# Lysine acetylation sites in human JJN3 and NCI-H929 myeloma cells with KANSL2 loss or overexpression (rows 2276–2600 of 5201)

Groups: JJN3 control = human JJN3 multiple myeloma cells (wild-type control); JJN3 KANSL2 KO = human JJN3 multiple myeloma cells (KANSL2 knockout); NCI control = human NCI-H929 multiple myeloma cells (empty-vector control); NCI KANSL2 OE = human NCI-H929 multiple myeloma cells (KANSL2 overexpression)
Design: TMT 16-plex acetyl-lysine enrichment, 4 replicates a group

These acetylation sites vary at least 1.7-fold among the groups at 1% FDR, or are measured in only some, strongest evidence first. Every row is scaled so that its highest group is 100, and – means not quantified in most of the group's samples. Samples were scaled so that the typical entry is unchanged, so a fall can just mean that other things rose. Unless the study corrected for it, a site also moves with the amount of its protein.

gene	residue	protein_id	JJN3 control	JJN3 KANSL2 KO	NCI control	NCI KANSL2 OE
KAT6B	K590	Q8WYB5	57	41	84	100
RPL4	K283	P36578	41	31	86	100
TBCA	K31	O75347	35	47	100	87
SMCHD1	K891	A6NHR9	30	46	79	100
SRRM1	K513	Q8IYB3	100	98	41	45
MTPAP	K85	Q9NVV4	52	43	91	100
ILK	K426	Q13418	100	44	73	78
NAMPT	K423	P43490	36	35	78	100
MBD2	K148	Q9UBB5	100	95	45	42
HSP90B1	K593	P14625	37	28	100	81
IRF4	K306	Q15306	49	44	100	99
NCL	K444	P19338	34	38	100	87
PSAP	K336	P07602	47	47	100	100
ENSA	K47	O43768	81	100	42	48
TMPO	K269	P42166	45	43	92	100
HYOU1	K651	Q9Y4L1	33	31	100	95
MKI67	K1491	P46013	52	32	97	100
RPS12	K129	P25398	44	50	100	91
MACROD1	K129	Q9BQ69	97	100	54	47
SUMO1	K23	P63165	55	48	95	100
HSP90AB4P	K207	Q58FF6	46	30	86	100
CHCHD2	K142	Q9Y6H1	38	39	100	99
AHNAK2	K1932	Q8IVF2	37	40	100	95
RFC1	K318	P35251	100	59	48	48
LUC7L2	K29	Q9Y383	43	43	100	99
HPF1	K7	Q9NWY4	100	58	39	42
PSIP1	K91	O75475	36	49	93	100
OAT	K155	P04181	47	42	92	100
NUP107	K85	P57740	95	100	50	49
PHGDH	K21	O43175	100	98	47	47
ACO2	K739	Q99798	47	47	100	93
TSPYL1	K130	Q9H0U9	43	56	83	100
FKBP12-Exip2	K37	Q1JUQ5	86	100	48	50
HIBCH	K365	Q6NVY1	39	47	100	78
MRPS11	K79	P82912	95	100	47	38
CCT8	K400	P50990	97	100	50	49
ZBTB33	K474	Q86T24	64	100	41	43
H2AJ	K125	Q9BTM1	73	100	78	39
LAP3	K224	P28838	52	46	100	96
SMAP1	K192	Q8IYB5	91	100	41	48
CHRAC1	K8	Q9NRG0	100	97	47	53
KAT6B	K440	Q8WYB5	78	100	50	44
RPN2	K627	P04844	49	32	92	100
TET1	K48	Q8NFU7	100	48	44	53
HSP90AA1/HSP90AB1	K407	P07900	100	99	52	53
GPI	K454	P06744	100	87	52	40
GABARAPL2	K20	P60520	100	75	51	43
RARS1	K287	P54136	100	98	56	48
IVD	K67	P26440	47	44	100	92
MBTD1	K574	Q05BQ5	91	100	40	37
SNF8	K134	Q96H20	100	74	45	46
RRBP1	K280	Q9P2E9	60	100	49	36
ACLY	K97	P53396	100	93	50	49
PSME2	K177	Q9UL46	44	47	86	100
TRMT10C	K161	Q7L0Y3	60	34	88	100
BCOR	K802	Q6W2J9	54	100	39	44
PPIB	K215	P23284	100	94	62	41
CKAP2L	K69	Q8IYA6	100	86	46	49
RPL19	K153	P84098	43	35	97	100
ACSS1	K684	Q9NUB1	48	34	100	69
DYNLL2	K36	Q96FJ2	100	80	44	43
BRD2	K31	P25440	88	100	47	51
DLST	K277	P36957	100	98	59	48
HMGN4	K31	O00479	78	100	57	45
MRPL58	K153	Q14197	56	48	100	96
PDIA4	K611	P13667	35	37	100	93
SRP72	K110	O76094	44	41	82	100
MRPS7	K208	Q9Y2R9	89	100	54	47
PDCD6IP	K312	Q8WUM4	100	82	46	52
SARNP	K119	P82979	70	100	45	44
PPP1R10	K224	Q96QC0	92	100	41	51
BPHL	K257	Q86WA6	100	85	49	37
CS	K215	O75390	50	36	89	100
RPL3	K356	P39023	42	44	87	100
BLVRA	K269	P53004	59	46	100	96
AMPD2	K435	Q01433	46	39	100	88
KDSR	K324	Q06136	49	22	100	87
NOL8	K729	Q76FK4	65	100	41	45
NFE2L1	K205	Q14494	39	100	37	59
PEX14	K34	O75381	61	100	38	37
AGPAT5	K146	Q9NUQ2	53	48	100	95
RSL1D1	K468	O76021	88	100	44	48
DAP	K8	P51397	86	100	49	46
CROT	K143	Q9UKG9	38	40	100	85
NONO	K107	Q15233	48	43	96	100
NOP58	K152	Q9Y2X3	48	44	99	100
PRPF6	K924	O94906	50	37	96	100
GNPAT	K643	O15228	70	100	53	45
SLC25A20	K244	O43772	36	35	83	100
RPL11	K154	P62913	43	39	90	100
HMGN3	K67	Q15651	39	47	100	66
OAT	K421	P04181	39	39	93	100
CNBD1	K421	Q8NA66	42	45	99	100
CAPRIN1	K234	Q14444	42	43	95	100
CARM1	K470	Q86X55	45	41	100	76
SP3	K680	Q02447	36	38	100	97
RIDA	K101	P52758	100	96	41	38
NASP	K489	P49321	100	87	28	36
CD59	K63	P13987	41	37	100	82
H2BC12/H2BC11/H2BC21	K6	O60814	99	100	52	49
OLA1	K333	Q9NTK5	44	44	98	100
VDAC2	K39	P45880	48	52	98	100
PRP4K	K170	Q13523	73	100	41	43
MIS18A	K22	Q9NYP9	100	62	42	45
ALDH9A1	K63	P49189	45	39	100	80
AMPD1	K164	P23109	44	43	84	100
CAPN7	K135	Q9Y6W3	48	41	67	100
TUBA1B/TUBA4A/TUBA1A	K163	P68363	54	42	100	100
MATR3	K491	P43243	57	41	100	92
CFDP1	K187	Q9UEE9	98	100	42	50
NUCB2	K84	P80303	39	40	100	100
SMCHD1	K725	A6NHR9	62	48	94	100
DDX31	K160	Q9H8H2	71	100	45	56
CEBPG	K77	P53567	36	41	84	100
SPATS2	K207	Q86XZ4	53	42	83	100
THRAP3	K375	Q9Y2W1	80	100	49	45
GBE1	K68	Q04446	100	91	54	45
DLAT	K473	P10515	46	48	100	87
PYCR2	K283	Q96C36	61	42	100	99
SUPV3L1	K499	Q8IYB8	100	98	47	35
IDI1	K36	Q13907	91	100	44	48
ARFGAP1	K285	Q8N6T3	100	76	42	46
PEX11B	K43	O96011	50	46	95	100
NOP2	K41	P46087	100	85	50	47
UBE2E1	K43	P51965	93	100	43	40
UHRF2	K12	Q96PU4	100	84	50	50
MORC3	K231	Q14149	100	86	51	54
ABCB6	K732	Q9NP58	52	47	100	83
PSME3IP1	K172	Q9GZU8	100	98	47	43
DNAJA3	K119	Q96EY1	44	38	86	100
CBX3	K5	Q13185	77	100	45	50
FARSB	K329	Q9NSD9	49	43	100	97
BOD1L1	K331	Q8NFC6	100	78	47	44
GLTP	K66	Q9NZD2	50	100	44	40
VDAC3	K163	Q9Y277	41	38	86	100
YY1	K393	P25490	37	38	100	87
TADA3	K418	O75528	100	96	49	51
HSP90AB1/HSP90B1	K53	P08238	40	30	100	92
POLR1A	K252	O95602	100	82	49	48
C21orf59	K251	C9J818	100	66	39	43
HDGFL2	K477	Q7Z4V5	44	45	100	87
STAT1	K697	P42224	95	100	33	32
VARS1	K246	P26640	47	38	98	100
FABP5	K50	Q01469	81	100	57	42
RPL13A	K197	P40429	32	35	93	100
HSPD1	K250	P10809	45	48	100	88
TST	K154	Q16762	41	37	100	93
IDH1/IDH2	K87	O75874	50	50	100	90
TOPBP1	K6	Q92547	100	90	52	49
CCT8	K152	P50990	100	90	58	48
SMARCC1	K588	Q92922	70	100	46	49
MORF4L1	K127	Q9UBU8	90	100	44	54
NUP153	K1120	P49790	71	100	44	47
ATXN7	K789	O15265	100	80	41	41
ACAT1	K243	P24752	47	42	93	100
LMNB1	K342	P20700	54	49	100	87
RPL4	K219	P36578	42	37	100	95
CZIB	K55	Q9NWV4	81	100	49	52
PHOX2B	K155	Q99453	89	100	45	52
SS18	K13	Q15532	74	100	45	48
SYNPO2	K995	Q9UMS6	99	100	51	53
MECP2	K435	P51608	47	44	100	93
DR1	K128	Q01658	77	100	46	47
NHERF1	K69	O14745	50	39	100	75
UGDH	K129	O60701	51	36	100	90
NOLC1	K76	Q14978	74	100	45	46
BCAR2	K188	Q05GC8	100	75	48	44
PRKDC	K2359	P78527	100	82	36	30
VAV1	K353	P15498	40	35	100	91
RCC2	K77	Q9P258	97	100	47	40
SSB	K191	P05455	44	44	91	100
RPA2	K231	P15927	98	100	53	50
CCDC136	K981	Q96JN2	43	29	100	87
WARS1	K27	P23381	44	50	100	91
UBN2	K796	Q6ZU65	52	47	100	100
PRPS2/PRPS1	K212	P11908	48	34	92	100
CHD1	K1078	O14646	100	89	46	53
HSPA1B	K71	P0DMV9	33	24	100	99
AHNAK	K4758	Q09666	89	100	49	45
ACO2	K465	Q99798	42	39	86	100
PPP1R12A	K420	O14974	100	81	46	44
HNRNPDL	K76	O14979	93	100	47	47
HSP90AB1	K223	P08238	100	43	41	39
LDHA	K228	P00338	44	54	100	91
IFI16	K443	Q16666	48	46	100	93
LMNA	K108	P02545	46	57	100	87
ALDH1L2	K915	Q3SY69	39	37	100	91
CNDP2	K402	Q96KP4	94	100	51	53
NUSAP1	K186	Q9BXS6	100	98	48	50
VIM	K373	P08670	50	50	100	88
PAK1IP1	K371	Q9NWT1	93	100	48	57
PRDM2	K1564	Q13029	100	64	35	44
IL16	K857	Q14005	87	100	45	45
RPL6	K130	Q02878	43	60	83	100
RRBP1	K826	Q9P2E9	45	54	100	84
RPS20	K30	P60866	38	39	95	100
FTSJ3	K44	Q8IY81	55	51	90	100
ZSCAN21	K31	Q9Y5A6	72	44	100	93
HNRNPD	K158	Q14103	51	48	100	92
MAT2A	K81	P31153	51	40	95	100
ZC3H11A	K684	O75152	93	100	51	33
BRD1	K277	O95696	87	100	53	32
TCF20	K446	Q9UGU0	79	100	38	48
EGLN1	K423	Q9GZT9	90	100	55	44
SRP72	K552	O76094	29	37	100	89
CDK12	K509	Q9NYV4	100	88	49	51
ATP5F1E	K28	P56381	37	43	100	91
EIF3H	K180	O15372	44	40	100	98
ACO2	K730	Q99798	47	44	94	100
KMT2A	K326	Q03164	100	79	46	45
ATP5F1A	K132	P25705	44	44	96	100
CDC5L	K174	Q99459	38	38	98	100
ATXN2L	K326	Q8WWM7	35	33	92	100
NKTR	K276	P30414	75	100	43	44
GALK1	K272	P51570	62	48	100	99
GLUD1	K503	P00367	100	90	54	45
RPS18	K106	P62269	51	47	82	100
CLTC	K907	Q00610	46	48	99	100
PC	K297	P11498	44	51	100	88
PGP	K80	A6NDG6	45	49	74	100
PLEKHF2	K44	Q9H8W4	96	100	46	44
MCMBP	K328	Q9BTE3	100	85	46	47
ABCF1	K174	Q8NE71	95	100	48	54
BZW2	K90	Q9Y6E2	100	81	40	38
FIP1L1	K294	Q6UN15	94	100	45	42
FOXF1	K147	Q12946	100	35	46	43
PAIP2	K123	Q9BPZ3	98	100	48	58
H1-2	K187	P16403	100	74	51	35
SEC11L3	K147	B4DI03	45	56	100	93
DDX1	K172	Q92499	61	49	100	97
SPAG5	K41	Q96R06	98	100	39	52
MTDH	K486	Q86UE4	55	48	100	82
VCP	K109	P55072	35	42	98	100
RPS23	K21	P62266	44	40	92	100
HMGN5	K192	P82970	87	100	23	14
RPL14	K199	P50914	55	100	38	41
IMPDH2	K438	P12268	100	90	50	47
TCEAL3	K99	Q969E4	100	67	44	47
TAGLN2	K153	P37802	45	41	100	81
SH3GL1	K7	Q99961	99	100	49	49
SPTY2D1	K263	Q68D10	90	100	49	53
MYH9	K1330	P35579	100	85	57	48
BICRA	K1071	Q9NZM4	85	100	50	44
NDNF	K494	Q8TB73	40	42	94	100
CHD4	K1581	Q14839	100	55	45	44
DKC1	K117	O60832	40	35	86	100
ACTN4	K859	O43707	48	42	100	81
GLMN	K203	Q92990	73	100	45	50
TSSC4	K217	Q9Y5U2	49	63	100	99
CLPB	K321	Q9H078	47	43	81	100
SLC16A1	K216	P53985	52	34	100	98
EIF2S1	K80	P05198	36	36	79	100
SORD	K107	Q00796	33	29	100	91
P4HB	K409	P07237	46	51	100	94
HNRNPU	K343	Q00839	51	34	95	100
PGD	K59	P52209	96	100	53	50
NUP153	K460	P49790	94	100	50	51
HYOU1	K908	Q9Y4L1	41	38	100	88
THRAP3	K470	Q9Y2W1	78	100	47	47
LRPPRC	K395	P42704	48	54	92	100
U2SURP	K88	O15042	100	93	46	47
AARS1	K564	P49588	37	29	100	96
FASN	K1752	P49327	99	100	44	44
EEF2	K328	P13639	44	43	100	94
RPS11	K136	P62280	35	22	100	90
MLLT3	K347	P42568	40	41	100	98
CHMP4B	K202	Q9H444	87	100	49	55
GATAD2B	K30	Q8WXI9	100	87	54	42
SMC4	K905	Q9NTJ3	53	42	78	100
TCOF1	K791	Q13428	86	100	45	42
NUP50	K374	Q9UKX7	48	46	84	100
SLC25A3	K206	Q00325	48	60	89	100
ACAT1	K268	P24752	57	48	96	100
MAPRE1/MAPRE3	K113	Q15691	41	46	97	100
OXCT1	K185	P55809	94	100	52	47
ZNF281	K219	Q9Y2X9	100	82	39	46
TMEM173	K219	A0A494C0W5	49	43	100	85
CUL4B	K190	Q13620	93	100	57	47
FLYWCH2	K101	Q96CP2	38	33	100	80
MVP	K132	Q14764	46	49	100	91
ZNF740	K24	Q8NDX6	100	90	47	51
MRPL19	K91	P49406	56	45	99	100
MAP7D3	K833	Q8IWC1	100	60	46	32
CBX3	K34	Q13185	89	100	40	42
NDUFA8	K65	P51970	51	48	100	86
HMGN3	K84	Q15651	43	50	100	82
PDHX	K491	O00330	49	47	100	94
HSPA9	K138	P38646	49	57	100	92
NOLC1	K158	Q14978	88	100	46	47
HK2	K346	P52789	66	40	92	100
CBX3	K10	Q13185	100	89	43	46
NOLC1	K663	Q14978	100	98	47	54
PARK7	K93	Q99497	46	37	100	95
RANBP1	K190	P43487	100	61	48	59
VPS29	K21	Q9UBQ0	55	45	100	100
CPT2	K56	P23786	61	46	100	95
XPO1	K124	O14980	44	55	82	100
AKR1B1	K95	P15121	37	34	87	100
SFPQ	K510	P23246	94	100	52	49
NUP98	K1128	P52948	100	98	48	54
LRBA	K1731	P50851	100	65	40	42
H2BC12/H2BC11/H2BC17/…	K117	O60814	45	41	100	97
XRCC5	K332	P13010	45	41	98	100
RTF1	K302	Q92541	94	100	53	49
RPS27A	K113	P62979	42	54	91	100
INTS2	K255	Q9H0H0	86	100	56	45
MECP2	K215	P51608	47	51	98	100
BRD3	K304	Q15059	100	64	53	47
MDH1	K318	P40925	44	49	100	95
CD48	K124	P09326	37	33	100	56
VWA8	K566	A3KMH1	90	100	54	43
PHF20	K199	Q9BVI0	100	87	44	45
RPS12	K40	P25398	42	37	100	97
CHD7	K2215	Q9P2D1	87	100	49	48
BAZ1A	K973	Q9NRL2	100	89	53	45
DCUN1D5	K124	Q9BTE7	56	48	99	100
HSPA4L	K707	O95757	79	100	46	48
ALDH2	K368	P05091	37	42	100	77
ZC3H18	K177	Q86VM9	100	100	44	46
SSB	K105	P05455	38	39	93	100
KAT7	K90	O95251	93	100	39	39
HUS1	K167	O60921	49	44	82	100
REPIN1	K276	Q9BWE0	80	100	43	46
WDHD1	K1127	O75717	100	77	42	45
CAP1	K298	Q01518	80	100	43	40